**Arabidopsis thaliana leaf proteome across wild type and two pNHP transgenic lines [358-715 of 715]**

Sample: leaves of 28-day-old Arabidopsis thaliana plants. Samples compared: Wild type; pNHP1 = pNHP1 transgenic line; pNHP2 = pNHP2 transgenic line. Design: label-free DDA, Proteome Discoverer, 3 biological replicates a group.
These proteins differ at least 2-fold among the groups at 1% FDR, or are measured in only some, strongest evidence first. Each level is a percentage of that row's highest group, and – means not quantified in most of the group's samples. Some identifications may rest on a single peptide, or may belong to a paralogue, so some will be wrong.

gene	accession	protein name	Wild type	pNHP1	pNHP2
HSP90-4	O03986	Heat shock protein 90-4	44	100	93
MKK1	Q94A06	Mitogen-activated protein kinase kinase 1	40	100	94
At4g22670	Q93YR3	FAM10 family protein At4g22670	44	100	96
ERD7	O48832	Protein EARLY-RESPONSIVE TO DEHYDRATION 7, chloroplastic	34	100	89
GSTF8	Q96266	Glutathione S-transferase F8, chloroplastic	46	96	100
BFRUCT3	Q43348	Acid beta-fructofuranosidase 3, vacuolar	100	52	44
SBT4.1	F4IG09	Subtilisin-like protease SBT4.1	100	48	50
NCL	Q8L636	Sodium/calcium exchanger NCL	41	73	100
At5g38990	Q9FID9	Probable receptor-like protein kinase At5g38990	43	87	100
At4g36945	AT4G36945	PLC-like phosphodiesterases superfamily protein	44	82	100
RH14	Q8H136	DEAD-box ATP-dependent RNA helicase 14	30	100	49
At1g53430	C0LGG8	Probable LRR receptor-like serine/threonine-protein kinase At1g53430	41	100	90
SGT1A	Q9SUR9	Protein SGT1 homolog A	44	94	100
At2g20930	AT2G20930	AT2G20930 protein	37	80	100
RS2Z32	Q9FYB7	Serine/arginine-rich splicing factor RS2Z32	40	94	100
HIR4	Q9FHM7	Hypersensitive-induced response protein 4	43	89	100
ACA1	Q37145	Calcium-transporting ATPase 1	29	100	92
At5g04440	AT5G04440	(thale cress) hypothetical protein	100	42	37
At3g51660	AT3G51660	LS1-like protein	44	100	98
BGAL1	Q9SCW1	Beta-galactosidase 1	100	54	43
At4g29680	AT4G29680	Alkaline-phosphatase-like family protein	36	89	100
AT3G63160	AT3G63160		100	47	51
SOQ1	Q8VZ10	Protein SUPPRESSOR OF QUENCHING 1, chloroplastic	100	52	50
PHOS34	Q8L4N1	Universal stress protein PHOS34	35	100	97
ERDJ3B	Q9LZK5	DnaJ protein ERDJ3B	35	87	100
BIP1	Q9LKR3	Heat shock 70 kDa protein BIP1	46	100	97
PDH-E1 ALPHA	O24457	Pyruvate dehydrogenase E1 component subunit alpha-3, chloroplastic	100	57	50
HCF101	Q6STH5	Fe-S cluster assembly factor HCF101, chloroplastic	100	57	49
At5g19240	Q84VZ5	Uncharacterized GPI-anchored protein At5g19240	44	92	100
FOLB2	Q9FM54	Dihydroneopterin aldolase 2	100	39	31
PLDGAMMA3	Q9T052	Phospholipase D gamma 3	43	100	97
At5g14240	AT5G14240	Thioredoxin superfamily protein	44	94	100
SR1IP1	Q66GP0	BTB/POZ domain-containing protein SR1IP1	100	63	46
BETAC-AD	O81742	Beta-adaptin-like protein C	46	96	100
BIP2	Q39043	Heat shock 70 kDa protein BIP2	47	100	96
FLA2	Q9SU13	Fasciclin-like arabinogalactan protein 2	100	56	49
CYP71A22	Q9STL1	Cytochrome P450 71A22	30	51	100
AGD12	Q9FVJ3	ADP-ribosylation factor GTPase-activating protein AGD12	38	72	100
At2g45060	AT2G45060	Alanine-tRNA ligase	46	100	90
CML10	P30187	Calmodulin-like protein 10	44	100	98
At1g06060	AT1G06060	LisH and RanBPM domains containing protein	38	95	100
AT3G47800	AT3G47800	Aldose 1-epimerase	46	90	100
At2g03980	Q9SIF5	GDSL esterase/lipase At2g03980	39	90	100
At5g05960	AT5G05960	AT5G05960 protein	62	37	100
AT5G54940	AT5G54940		38	93	100
LYM2	O23006	LysM domain-containing GPI-anchored protein 2	45	94	100
RPN1A	Q9SIV2	26S proteasome non-ATPase regulatory subunit 2 homolog A	40	100	96
STP1	P23586	Sugar transport protein 1	41	100	87
At1g02420	Q9FZ19	Putative pentatricopeptide repeat-containing protein At1g02420	44	98	100
At2g31390	Q9SID0	Probable fructokinase-1	46	94	100
CRR42	F4K6X0	Protein CHLORORESPIRATORY REDUCTION 42, chloroplastic	100	59	35
At1g18660	AT1G18660	Zinc finger (C3HC4-type RING finger) family protein	36	71	100
STP4	Q39228	Sugar transport protein 4	32	100	64
ISPH	Q94B35	4-hydroxy-3-methylbut-2-enyl diphosphate reductase, chloroplastic	100	53	45
FQR1	Q9LSQ5	NAD(P)H dehydrogenase (quinone) FQR1	45	88	100
FLZ6	Q9SGZ8	FCS-Like Zinc finger 6	100	34	–
AT4G20760	AT4G20760	NAD(P)-binding Rossmann-fold superfamily protein	100	45	55
PU1	Q8GTR4	Pullulanase 1, chloroplastic	100	48	51
KING1	Q8LBB2	SNF1-related protein kinase regulatory subunit gamma-1	38	100	97
CAND1	Q8L5Y6	Cullin-associated NEDD8-dissociated protein 1	45	100	94
LHCA5	Q9C639	Photosystem I chlorophyll a/b-binding protein 5, chloroplastic	100	48	53
LTP7	Q9ZUK6	Non-specific lipid-transfer protein 7	100	42	45
At2g03510	AT2G03510	Expressed protein	48	95	100
MAM1	Q9FG67	Methylthioalkylmalate synthase 1, chloroplastic	100	66	47
At5g52840	Q9FLX7	Probable NADH dehydrogenase [ubiquinone] 1 alpha subcomplex subunit 5, mitochondrial	45	100	94
PUX2	Q9ZU93	Plant UBX domain-containing protein 2	36	100	96
UPL3	Q6WWW4	E3 ubiquitin-protein ligase UPL3	43	99	100
At2g38810	Q9SII0	Probable histone H2A variant 2	47	100	98
At2g05310	AT2G05310	Expressed protein	100	46	47
RD19C	Q9SUL1	Probable cysteine protease RD19C	40	89	100
NUCL1	Q9FVQ1	Nucleolin 1	42	100	89
SOX	Q9S850	Sulfite oxidase	41	100	44
APA1	O65390	Aspartic proteinase A1	47	91	100
KEU	Q9C5X3	SNARE-interacting protein KEULE	39	95	100
CCR4-1	Q8W0Z9	Carbon catabolite repressor protein 4 homolog 1	44	100	93
GGT1	Q8VYW6	Glutathione hydrolase 1	43	87	100
PA200	F4JC97	Proteasome activator subunit 4	37	86	100
At3g45050	AT3G45050	At3g45050	100	37	85
MPK11	Q9LMM5	Mitogen-activated protein kinase 11	46	100	100
RPL17	Q9M385	Large ribosomal subunit protein bL17c	100	54	44
EXL3	Q9FHM9	Protein EXORDIUM-like 3	100	52	44
PAT24	Q52T38	Protein S-acyltransferase 24	32	78	100
CAD1	Q9CAI3	Probable cinnamyl alcohol dehydrogenase 1	46	88	100
At2g32500	AT2G32500	At2g32500	100	34	35
AGAL1	Q9FT97	Alpha-galactosidase 1	34	82	100
HMGB4	Q42344	High mobility group B protein 4	43	100	89
GAE6	Q9LIS3	UDP-glucuronate 4-epimerase 6	100	36	40
FKBP17-1	O81864	Peptidyl-prolyl cis-trans isomerase FKBP17-1, chloroplastic	100	51	44
PYG7	B9DHG0	Tetratricopeptide repeat domain-containing protein PYG7, chloroplastic	100	57	41
AKHSDH2	O81852	Bifunctional aspartokinase/homoserine dehydrogenase 2, chloroplastic	100	52	49
GSTU17	Q9FUS8	Glutathione S-transferase U17	100	36	35
P23-1	Q8L7U4	Co-chaperone protein p23-1	48	100	97
UGGT	Q0WL80	UDP-glucose:glycoprotein glucosyltransferase	48	100	93
At5g36230	AT5G36230	ARM repeat superfamily protein	44	100	90
NFYB1	Q9SLG0	Nuclear transcription factor Y subunit B-1	48	100	83
At4g36210	AT4G36210	Protein of unknown function (DUF726)	43	98	100
At3g19000	AT3G19000	2-oxoglutarate (2OG) and Fe(II)-dependent oxygenase superfamily protein	100	44	52
At3g03060	AT3G03060	P-loop containing nucleoside triphosphate hydrolases superfamily protein	41	63	100
At3g13990	AT3G13990	GBF-interacting protein 1 N-terminal domain-containing protein	48	84	100
MPH1	Q9FL44	Protein MAINTENANCE OF PSII UNDER HIGH LIGHT 1	100	56	49
AKR4C10	Q84TF0	Aldo-keto reductase family 4 member C10	100	33	52
At5g59610	AT5G59610	Chaperone DnaJ-domain superfamily protein	36	95	100
At1g28600	Q94F40	GDSL esterase/lipase At1g28600	100	43	44
CYCLASE1	Q93V74	Cyclase-like protein 1	46	87	100
NAS4	Q9C7X5	Probable nicotianamine synthase 4	100	48	48
PABN1	Q93VI4	Polyadenylate-binding protein 1	48	92	100
TIR	Q9SSN3	Toll/interleukin-1 receptor-like protein	50	97	100
At4g09040	AT4G09040	Uncharacterized protein AT4g09040	100	44	39
ACX2	O65201	Acyl-coenzyme A oxidase 2, peroxisomal	41	92	100
TPK1	B9DGU7	Thiamine pyrophosphokinase 1	34	93	100
At4g12310	AT4G12310	CYP706A5	100	52	47
MKK2	Q9S7U9	Mitogen-activated protein kinase kinase 2	49	100	99
BGAL2	Q9LFA6	Beta-galactosidase 2	100	44	52
SBT1.4	Q9LVJ1	Subtilisin-like protease SBT1.4	100	45	53
ECR	Q9M2U2	Very-long-chain enoyl-CoA reductase	100	62	39
AT1G54090	AT1G54090	Exocyst subunit Exo70 family protein	36	85	100
ILK1	F4IS56	Integrin-linked protein kinase 1	40	100	92
CYP79F1	Q949U1	Dihomomethionine N-hydroxylase	100	58	41
At3g61080	Q9LEW8	Protein-ribulosamine 3-kinase, chloroplastic	100	42	53
GFAT1	Q9LIP9	Glutamine--fructose-6-phosphate aminotransferase [isomerizing] 1	37	100	82
MNS3	Q93Y37	Mannosyl-oligosaccharide 1,2-alpha-mannosidase MNS3	46	97	100
MAP65-1	Q9FLP0	65-kDa microtubule-associated protein 1	40	100	94
At5g07830	Q9FF10	Heparanase-like protein 1	48	100	94
APR1	P92979	5'-adenylylsulfate reductase 1, chloroplastic	100	50	45
At5g50115	AT5G50115	Molecular chaperone Hsp40/DnaJ family protein	100	45	54
ALIS3	Q9SLK2	ALA-interacting subunit 3	45	97	100
HSP90-1	P27323	Heat shock protein 90-1	48	100	96
At5g64430	AT5G64430	At5g64430	40	84	100
SDR4	F4J2Z7	Short-chain dehydrogenase reductase 4	39	100	99
LTPG11	Q9ZQI8	Non-specific lipid transfer protein GPI-anchored 11	100	55	49
GNAT10	Q9C7G6	GCN5-related N-acetyltransferase 10, chloroplastic	100	39	66
PUMPKIN	Q9LSA9	Uridylate kinase PUMPKIN, chloroplastic	100	43	44
At1g78915	AT1G78915	Tetratricopeptide repeat (TPR)-like superfamily protein	100	47	44
SDP6	Q9SS48	Glycerol-3-phosphate dehydrogenase SDP6, mitochondrial	35	79	100
IDH6	Q8LG77	Isocitrate dehydrogenase [NAD] catalytic subunit 6, mitochondrial	49	96	100
GLL23	Q8W4H8	Inactive GDSL esterase/lipase-like protein 23	100	39	61
GGCT2;3	Q84QC1	Gamma-glutamylcyclotransferase 2-3	100	67	44
BGAL8	Q9SCV4	Beta-galactosidase 8	100	50	44
At5g14790	AT5G14790	ARM repeat superfamily protein	100	56	45
LECRK41	O80939	L-type lectin-domain containing receptor kinase IV.1	49	98	100
UGT71B7	Q9LSY5	UDP-glycosyltransferase 71B7	44	90	100
At5g50680	AT5G50680	Ubiquitin activating enzyme	48	92	100
At1g03400	Q94A78	1-aminocyclopropane-1-carboxylate oxidase homolog 4	48	100	98
PXG3	O22788	Probable peroxygenase 3	100	42	48
SS3	F4IAG2	Starch synthase 3, chloroplastic/amyloplastic	100	39	60
At4g36390	Q8H0V1	CDK5RAP1-like protein	100	30	–
At2g12190	AT2G12190	Cytochrome P450 superfamily protein	41	100	99
PUB13	Q9SNC6	U-box domain-containing protein 13	46	82	100
TIF3C1	O49160	Eukaryotic translation initiation factor 3 subunit C	46	97	100
At1g01970	Q9LPC4	Pentatricopeptide repeat-containing protein At1g01970	100	37	48
AT5G42070	AT5G42070	Uncharacterized protein At5g42070	100	48	55
At2g47440	AT2G47440	Tetratricopeptide repeat (TPR)-like superfamily protein	100	57	49
PME25	Q94CB1	Probable pectinesterase/pectinesterase inhibitor 25	49	98	100
PLR1	Q56Y42	Pyridoxal reductase, chloroplastic	100	62	50
At1g07040	Q9LMJ7	2-oxoadipate dioxygenase/decarboxylase, chloroplastic	45	100	95
CS26	O22682	S-sulfo-L-cysteine synthase (O-acetyl-L-serine-dependent), chloroplastic	100	60	46
PAE12	Q9SFF6	Pectin acetylesterase 12	100	49	48
CPK21	Q9ZSA2	Calcium-dependent protein kinase 21	42	85	100
APP2	Q8RY11	Aminopeptidase P2	100	61	50
ADF2	Q39251	Actin-depolymerizing factor 2	100	55	39
STN8	Q9LZV4	Serine/threonine-protein kinase STN8, chloroplastic	100	41	50
HMGB3	P93047	High mobility group B protein 3	42	94	100
At2g28450	Q8L7S3	Zinc finger CCCH domain-containing protein 24	49	87	100
At3g47000	AT3G47000	Glycosyl hydrolase family protein	47	84	100
MES18	Q9LVL9	Methylesterase 18	100	44	39
At4g18740	AT4G18740	Rho termination factor	100	50	46
SAG13	Q9ZW18	Senescence-associated protein 13	45	80	100
SMC3	Q56YN8	Structural maintenance of chromosomes protein 3	100	47	42
At1g58280	F4IBB2	Phosphoglycerate mutase-like protein 2	100	41	–
PEX22	Q9LSX7	Peroxisome biogenesis protein 22	42	93	100
ABCB26	Q8RY46	ABC transporter B family member 26, chloroplastic	100	47	54
AT1G34220	AT1G34220	Regulator of Vps4 activity in the MVB pathway protein	41	84	100
SEC3A	Q9SX85	Exocyst complex component SEC3A	45	100	99
RGP5	Q9FFD2	Probable UDP-arabinopyranose mutase 5	49	100	85
At5g44730	AT5G44730	(thale cress) hypothetical protein	47	100	100
AT1G20220	AT1G20220	Alba DNA/RNA-binding protein	48	100	91
At3g12640	AT3G12640	RNA binding (RRM/RBD/RNP motifs) family protein	45	100	98
CuAOzeta	Q8L866	Amine oxidase [copper-containing] zeta, peroxisomal	100	73	50
At2g37540	AT2G37540	NAD(P)-binding Rossmann-fold superfamily protein	43	93	100
IDH5	Q945K7	Isocitrate dehydrogenase [NAD] catalytic subunit 5, mitochondrial	50	96	100
BIG	Q9SRU2	Auxin transport protein BIG	43	100	73
PHOS32	Q8VYN9	Universal stress protein PHOS32	39	96	100
At3g04480	AT3G04480	Endoribonuclease	46	100	88
BSL2	Q9SJF0	Serine/threonine-protein phosphatase BSL2	40	57	100
GLX2-4	Q8LDW8	Probable hydroxyacylglutathione hydrolase 2, chloroplastic	46	100	99
At4g09620	AT4G09620	Mitochondrial transcription termination factor family protein	100	44	48
At1g29350	AT1G29350	Kinase-related protein of unknown function (DUF1296)	40	96	100
SDF2	Q93ZE8	Stromal cell-derived factor 2-like protein	49	98	100
At4g17830	Q9C5C4	Acetylornithine deacetylase	49	93	100
AK2	O23653	Aspartokinase 2, chloroplastic	100	46	58
BCA5	Q94CE3	Beta carbonic anhydrase 5, chloroplastic	100	45	–
At4g37330	AT4G37330	Cytochrome P450 like protein	100	77	45
PYD3	Q8H183	Beta-ureidopropionase	42	93	100
VPS36	Q9FF81	Vacuolar protein sorting-associated protein 36	47	100	88
At3g27570	AT3G27570	Sucrase/ferredoxin-like family protein	49	85	100
CIP1	F4JZY1	COP1-interactive protein 1	46	100	91
CYP86A2	O23066	Cytochrome P450 86A2	100	72	41
FTSH3	Q84WU8	ATP-dependent zinc metalloprotease FTSH 3, mitochondrial	50	100	92
DDB1B	O49552	DNA damage-binding protein 1b	42	100	95
RPP13L4	Q38834	Disease resistance RPP13-like protein 4	49	100	89
SKIP	O80653	SNW/SKI-interacting protein	43	100	99
OS9	Q8GWH3	Protein OS-9 homolog	46	81	100
MOCS3	Q9ZNW0	Adenylyltransferase and sulfurtransferase MOCS3	47	89	100
AT2G26740	AT2G26740		49	83	100
At2g41900	P93755	Zinc finger CCCH domain-containing protein 30	46	70	100
At2g33845	AT2G33845	Expressed protein	48	80	100
SYP32	Q9LK09	Syntaxin-32	42	94	100
At4g08230	AT4G08230	Glycine-rich protein	42	73	100
RIN4	Q8GYN5	RPM1-interacting protein 4	47	80	100
At3g52250	AT3G52250	Duplicated homeodomain-like superfamily protein	100	49	44
At5g52420	AT5G52420	Transmembrane protein	100	66	48
atpI	P56758	ATP synthase subunit a, chloroplastic	100	55	50
CID7	O64843	Polyadenylate-binding protein-interacting protein 7	47	100	67
At4g23470	AT4G23470	PLAC8 family protein	50	89	100
OMR1	Q9ZSS6	Threonine dehydratase biosynthetic, chloroplastic	100	78	49
ETFB	Q9LSW8	Electron transfer flavoprotein subunit beta, mitochondrial	44	100	70
At1g07830	AT1G07830	Large ribosomal subunit protein uL29m	43	93	100
FTSHI1	O22993	Probable inactive ATP-dependent zinc metalloprotease FTSHI 1, chloroplastic	100	74	49
At2g18770	AT2G18770	P-loop containing nucleoside triphosphate hydrolases superfamily protein	49	94	100
rpl33	P56796	Large ribosomal subunit protein bL33c	100	49	56
RFNR1	Q9M0V6	Ferredoxin--NADP reductase, root isozyme 1, chloroplastic	44	89	100
MES3	O80477	Methylesterase 3	100	56	47
NOL	Q8LEU3	Chlorophyll(ide) b reductase NOL, chloroplastic	100	47	57
GPX8	Q8LBU2	Probable glutathione peroxidase 8	44	99	100
At3g15180	AT3G15180	ARM repeat superfamily protein	47	90	100
DGS1	Q8GUK1	Protein DGS1, mitochondrial	49	90	100
NUA	A4GSN8	Nuclear-pore anchor	48	73	100
HAT	Q9M2N5	Zinc finger BED domain-containing protein DAYSLEEPER	46	100	94
GLP10	Q9M263	Germin-like protein subfamily 2 member 4	48	78	100
CESA1	O48946	Cellulose synthase A catalytic subunit 1 [UDP-forming]	100	46	46
MSSP1	Q96290	Monosaccharide-sensing protein 1	46	100	83
MPC4	O49636	Mitochondrial pyruvate carrier 4	49	86	100
FUC1	Q8GW72	Alpha-L-fucosidase 1	100	76	50
At5g41100	AT5G41100	(thale cress) hypothetical protein	–	26	100
At4g12830	AT4G12830	AT4g12830/T20K18_180	100	55	48
At1g64355	AT1G64355	1-acyl-sn-glycerol-3-phosphate acyltransferase	100	73	50
NADKC	Q0WUY1	Calmodulin calcium-dependent NAD kinase	–	54	100
KTI4	Q8RXD5	Kunitz trypsin inhibitor 4	–	60	100
ARD1	O48707	Acireductone dioxygenase 1	–	49	100
PER71	Q43387	Peroxidase 71	–	100	42
ICR3	Q9LSS5	Interactor of constitutive active ROPs 3	–	51	100
SD17	Q39086	Receptor-like serine/threonine-protein kinase SD1-7	–	39	100
UGE5	Q9SN58	UDP-glucose 4-epimerase 5	–	65	100
PCR2	Q9LQU4	Protein PLANT CADMIUM RESISTANCE 2	–	67	100
FTSHI4	F4KF14	Probable inactive ATP-dependent zinc metalloprotease FTSHI 4, chloroplastic	–	100	41
CHX17	Q9SUQ7	Cation/H(+) antiporter 17	–	69	100
At5g63440	Q8GWQ6	UPF0235 protein At5g63440	–	67	100
UGT73B2	Q94C57	UDP-glucosyl transferase 73B2	–	52	100
AT4G36090	AT4G36090		–	63	100
SP1L3	Q9S7P8	Protein SPIRAL1-like 3	100	–	68
PLC1	Q39032	Phosphoinositide phospholipase C 1	100	64	–
HRD1B	Q6NPT7	ERAD-associated E3 ubiquitin-protein ligase HRD1B	–	69	100
IBR5	Q84JU4	Protein-tyrosine-phosphatase IBR5	–	100	66
RSZ22	O81126	Serine/arginine-rich splicing factor RSZ22	–	100	71
SNAP33	Q9S7P9	SNAP25 homologous protein SNAP33	–	78	100
DUR3	F4KD71	Urea-proton symporter DUR3	–	76	100
PDCB4	Q93V72	PLASMODESMATA CALLOSE-BINDING PROTEIN 4	–	74	100
EIF4B1	Q9LIN5	Eukaryotic translation initiation factor 4B1	–	100	75
At4g01130	Q9M153	GDSL esterase/lipase At4g01130	–	75	100
APUM5	Q9LJX4	Pumilio homolog 5	–	100	73
CYP81F1	O65790	Cytochrome P450 81F1	–	79	100
TIP41L	Q8VXY4	TIP41-like protein	–	100	75
EXL2	Q9FE06	Protein EXORDIUM-like 2	–	82	100
JAL23	O80948	Jacalin-related lectin 23	–	79	100
MIC10	Q8LAJ9	MICOS complex subunit MIC10	–	100	81
KIN12B	Q8L7Y8	Kinesin-like protein KIN-12B	–	69	100
PTB	Q9MAC5	Polypyrimidine tract-binding protein homolog 1	–	78	100
At4g10330	AT4G10330	Glycine-rich protein	–	80	100
At2g39420	AT2G39420	Alpha/beta-Hydrolases superfamily protein	–	77	100
CuAOgamma1	Q8H1H9	Amine oxidase [copper-containing] gamma 1	–	100	80
SLP2	Q944L7	Shewanella-like protein phosphatase 2	–	100	83
SC35	Q9FMG4	Serine/arginine-rich splicing factor SC35	–	100	83
At2g38870	AT2G38870	Putative protease inhibitor	–	85	100
ZIP11	Q94EG9	Zinc transporter 11	–	82	100
At3g09050	AT3G09050	8-amino-7-oxononanoate synthase	–	79	100
At5g18490	AT5G18490	At5g18490	–	74	100
NAC090	Q9FMR3	NAC domain-containing protein 90	–	82	100
FOX2	Q9FZC5	Berberine bridge enzyme-like 4	–	86	100
VPS45	O49048	Vacuolar protein sorting-associated protein 45 homolog	–	100	83
At3g51330	AT3G51330	Eukaryotic aspartyl protease family protein	–	100	85
At1g16870	AT1G16870	Mitochondrial 28S ribosomal protein S29-like protein	–	100	79
At4g27450	AT4G27450	(thale cress) hypothetical protein	–	87	100
AMY1	Q8VZ56	Alpha-amylase 1	–	85	100
FAO4B	Q94BP3	Long-chain-alcohol oxidase FAO4B	–	85	100
At1g02360	AT1G02360	Chitinase family protein	–	89	100
At2g44050	O80575	6,7-dimethyl-8-ribityllumazine synthase, chloroplastic	–	100	84
CYP71B19	Q9LTM4	Cytochrome P450 71B19	–	86	100
APF1	Q8VYV9	Aspartyl protease family protein 1	–	88	100
At3g51980	AT3G51980	ARM repeat superfamily protein	–	87	100
HCC1	Q8VYP0	Protein SCO1 homolog 1, mitochondrial	–	100	84
RLP50	Q93YT3	Receptor-like protein 50	–	84	100
AT3G18035	AT3G18035		–	100	85
At2g44240	AT2G44240	(thale cress) hypothetical protein	–	91	100
At1g34750	Q9S9Z7	Probable protein phosphatase 2C 10	–	85	100
At2g14835	AT2G14835	Expressed protein	–	89	100
At1g02475	AT1G02475	Polyketide cyclase/dehydrase and lipid transport superfamily protein	–	100	88
JAL34	O04310	Jacalin-related lectin 34	–	87	100
BCB	Q07488	Blue copper protein	–	89	100
At3g57780	AT3G57780	Nucleolar-like protein	–	90	100
At2g25520	Q9SKJ7	Probable sugar phosphate/phosphate translocator At2g25520	–	100	90
At1g50570	AT1G50570	At1g50570	–	100	93
At3g14920	AT3G14920	Peptide-N4-(N-acetyl-beta-glucosaminyl)asparagine amidase A protein	–	93	100
AT3G59820	AT3G59820	LETM1-like protein	–	93	100
EXO70B1	Q9FGH9	Exocyst complex component EXO70B1	–	100	93
CKL2	Q9CAI5	Casein kinase 1-like protein 2	–	100	92
AT5G42830	AT5G42830	HXXXD-type acyl-transferase family protein	–	95	100
XEG113	Q8VXZ5	Arabinosyltransferase XEG113	–	93	100
LSM1B	Q8LFL8	Sm-like protein LSM1B	–	100	94
At4g15610	Q9FE29	CASP-like protein 1D1	–	95	100
AT4G29520	AT4G29520	Nucleophosmin	–	100	95
CBSDUFCH1	Q9LK65	Putative DUF21 domain-containing protein At3g13070, chloroplastic	–	93	100
VPS2.1	Q9SKI2	Vacuolar protein sorting-associated protein 2 homolog 1	–	100	94
At2g01410	AT2G01410	NHL domain-containing protein	–	94	100
CYP71	Q8W4D0	Peptidyl-prolyl cis-trans isomerase CYP71	–	94	100
At5g54860	Q8RWQ5	Probable folate-biopterin transporter 4	–	100	95
At4g22285	AT4G22285	Ubiquitin C-terminal hydrolases superfamily protein	–	96	100
At4g09750	AT4G09750	NAD(P)-binding Rossmann-fold superfamily protein	–	100	97
FUT4	Q9SJP2	Probable fucosyltransferase 4	–	100	97
FMO1	Q9LMA1	Probable flavin-containing monooxygenase 1	–	97	100
At3g58600	AT3G58600	Adaptin ear-binding coat-associated protein 1 NECAP-1	–	97	100
CML35	P30188	Probable calcium-binding protein CML35	–	100	97
UPF2	F4IUX6	Regulator of nonsense transcripts UPF2	–	98	100
CAMTA3	Q8GSA7	Calmodulin-binding transcription activator 3	–	100	98
HIPL2	Q94F08	HIPL2 protein	–	98	100
BSK3	Q8W4L3	Serine/threonine-protein kinase BSK3	–	98	100
SPP	O81062	Signal peptide peptidase	–	98	100
FOX1	Q9FZC4	Berberine bridge enzyme-like 3	–	100	99
SZE1	Q8L617	Serine/threonine-protein kinase SZE1	–	98	100
RLP41	Q9LJS2	Receptor-like protein 41	–	99	100
LHT1	Q9FKS8	Lysine histidine transporter 1	–	100	100
PLMT	Q9SAH5	Phosphatidyl-N-methylethanolamine N-methyltransferase	–	100	100
SDC	Q9MA74	Serine decarboxylase	100	–	–
At5g06770	Q9FG30	Zinc finger CCCH domain-containing protein 52	100	–	–
F6'H1	Q9LHN8	Feruloyl CoA ortho-hydroxylase 1	–	–	100
PKL	Q9S775	CHD3-type chromatin-remodeling factor PICKLE	–	–	100
VIP2	Q9FPW4	Probable NOT transcription complex subunit VIP2	–	–	100
ISA2	Q8L735	Isoamylase 2, chloroplastic	100	–	–
COAD	Q9ZPV8	Phosphopantetheine adenylyltransferase	–	–	100
ANN4	Q9ZVJ6	Annexin D4	100	–	–
VAR3	Q8S9K3	Zinc finger protein VAR3, chloroplastic	100	–	–
UGT76C2	Q9FIA0	UDP-glycosyltransferase 76C2	100	–	–
EXPA11	Q9LNU3	Expansin-A11	100	–	–
TCP14	Q93Z00	Transcription factor TCP14	100	–	–
PER50	Q43731	Peroxidase 50	–	–	100
At5g11610	AT5G11610	Exostosin family protein	100	–	–
ndhT	Q9SMS0	NAD(P)H-quinone oxidoreductase subunit T, chloroplastic	100	–	–
UGT76E11	Q9SNB1	UDP-glycosyltransferase 76E11	100	–	–
AT5G44000	AT5G44000	GST C-terminal domain-containing protein	–	100	–
CRWN4	Q9FLH0	Protein CROWDED NUCLEI 4	–	100	–
AT1G13340	AT1G13340	Regulator of Vps4 activity in the MVB pathway protein	100	–	–
NOA1	Q66GP9	NO-associated protein 1, chloroplastic/mitochondrial	100	–	–
CSN2	Q8W207	COP9 signalosome complex subunit 2	–	–	100
CERK1	A8R7E6	Chitin elicitor receptor kinase 1	–	–	100
At1g27030	AT1G27030	2-oxoadipate dioxygenase/decarboxylase	100	–	–
At1g58225	AT1G58225	Transmembrane protein	–	–	100
ARI7	Q84RR0	Probable E3 ubiquitin-protein ligase ARI7	–	100	–
At2g18510	AT2G18510	Splicing factor 3B subunit 4	100	–	–
At1g76020	AT1G76020	Thioredoxin-like fold domain-containing protein	100	–	–